## Metabolite levels in Bacillus subtilis wild type and manganese-homeostasis mutants with and without excess manganese

Wild-type Bacillus subtilis CU1065, a derivative of strain 168, was grown in LB alongside mutants lacking sodA (manganese superoxide dismutase), yqgC (a gene sharing an operon with sodA), both yqgC and sodA, or the manganese efflux pumps MneP and MneS. Each strain was grown to mid-exponential phase and then left untreated or given 0.15 mM MnCl2 for 60 minutes before polar metabolites were extracted and measured by HILIC mass spectrometry in negative ion mode. The mneP mneS and yqgC sodA strains are hypersensitive to manganese, and excess manganese is thought to displace magnesium from Mg-dependent chorismate-using enzymes of menaquinone, siderophore and tryptophan synthesis.

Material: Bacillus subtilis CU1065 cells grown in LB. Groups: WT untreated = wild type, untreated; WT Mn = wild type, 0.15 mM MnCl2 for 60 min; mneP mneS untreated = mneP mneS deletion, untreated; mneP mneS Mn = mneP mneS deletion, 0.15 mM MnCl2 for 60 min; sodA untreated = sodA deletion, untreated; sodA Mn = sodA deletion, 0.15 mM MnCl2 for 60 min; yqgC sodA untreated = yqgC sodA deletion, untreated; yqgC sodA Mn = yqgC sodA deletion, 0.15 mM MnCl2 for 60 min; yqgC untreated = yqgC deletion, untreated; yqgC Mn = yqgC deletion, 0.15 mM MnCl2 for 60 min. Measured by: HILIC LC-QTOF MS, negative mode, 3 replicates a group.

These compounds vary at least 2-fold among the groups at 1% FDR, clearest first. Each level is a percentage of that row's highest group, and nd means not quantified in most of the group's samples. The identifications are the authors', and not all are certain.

compound,WT untreated,WT Mn,mneP mneS untreated,mneP mneS Mn,sodA untreated,sodA Mn,yqgC sodA untreated,yqgC sodA Mn,yqgC untreated,yqgC Mn
Phenylpyruvic acid,<1,2,5,100,5,26,7,80,20,35
IMP,<1,<1,<1,100,2,<1,<1,44,5,1
Asparagine,56,69,39,2,71,89,48,2,82,100
Propionyl adenylate,8,19,35,78,12,17,31,100,13,19
Alanyl-alanine,75,53,88,5,76,42,87,5,100,52
Phosphoenolpyruvic acid,43,28,37,5,36,52,58,6,33,100
UDP-N-acetylglucosamine,40,17,7,74,64,43,6,34,100,49
Xanthine,5,29,67,78,15,23,60,100,22,26
Methylcitric acid,17,34,40,14,28,68,44,17,38,100
Sedoheptulose 7-phosphate,25,35,43,100,21,19,18,80,20,4
Lactic acid,48,9,20,7,100,7,73,7,67,<1
Glutamylcysteine,11,28,41,100,37,39,35,73,37,42
"6-Phosphoglucono-1,5-lactone",48,36,22,95,30,46,13,100,27,46
Glyceric acid,14,15,17,13,37,58,37,18,78,100
4-Methyl-2-oxovaleric acid,53,47,65,17,65,46,74,18,100,81
3-Methyl-2-oxovaleric acid,54,47,64,17,67,47,74,18,100,83
Arabinose,15,29,33,14,80,100,39,19,79,99
Glutamine,16,37,39,41,39,41,45,52,100,59
Hexose,17,28,20,15,47,53,32,18,72,100
4-Hydroxyglutamic acid,17,32,18,100,25,47,16,85,15,12
3-Methyl-2-oxobutyric acid,56,47,80,27,74,59,92,23,96,100
Glycine,32,25,31,18,70,49,33,26,100,50
Mannitol,20,6,21,40,23,8,8,100,16,6
Hexose bisphosphate,100,21,17,21,44,31,25,27,47,34
cis-Aconitic acid,28,16,11,71,17,15,20,100,15,11
Adenosine,23,53,39,100,27,47,22,88,20,22
Deoxyguanosine,23,52,38,100,28,47,22,88,21,22
Hexose phosphate,56,46,41,100,43,40,18,77,40,13
Alanine,87,92,59,23,100,86,65,28,90,78
AICAR,45,41,49,17,52,52,71,19,74,100
CMP,50,100,62,76,34,44,62,94,41,47
GMP,56,100,62,64,35,43,67,80,39,44
2-Oxoglutaric acid,34,46,56,80,41,61,51,100,31,46
4-Acetamidobutanal,29,55,51,98,66,74,46,100,79,69
UDP-N-acetylmuramic acid,55,52,45,37,77,100,39,33,74,92
Aspartate 4-semialdehyde,40,20,43,26,100,43,67,20,70,33
Pyruvic acid,78,14,18,16,100,10,48,13,56,23
2-Deoxyribose,32,65,61,60,60,95,71,62,91,100
Pyroglutamic acid,24,42,75,72,54,75,97,97,83,100
Citric acid,100,38,28,39,46,39,31,48,27,51
ADP,77,63,65,39,83,78,73,50,87,100
2'-Deoxyadenosine,37,61,76,35,76,71,83,37,100,86
UDP-hexose,48,35,40,98,59,94,35,80,100,75
Galactonic acid,28,26,23,25,33,35,54,29,49,100
Methylmaleic acid,90,34,34,83,48,39,41,100,31,50
Succinic semialdehyde,69,28,37,33,84,100,98,35,64,67
Methylmalic acid,37,100,62,90,79,99,79,88,76,97
Succinic acid,50,36,58,32,70,100,85,32,77,89
2-Acetolactic acid,69,99,52,49,71,80,71,69,91,100

The manganese-treated mneP mneS and yqgC sodA strains share the sharpest shifts: asparagine and alanyl-alanine fall to a few percent of their maximum, while IMP, xanthine, propionyl adenylate and 4-hydroxyglutamate peak in these two groups. Several isomer pairs, such as alanyl-alanine and N-acetyl-2,4-diaminobutanoate, methylcitrate and homocitrate, and galactitol and mannitol, have identical or near-identical profiles and are probably single signals carrying two candidate names.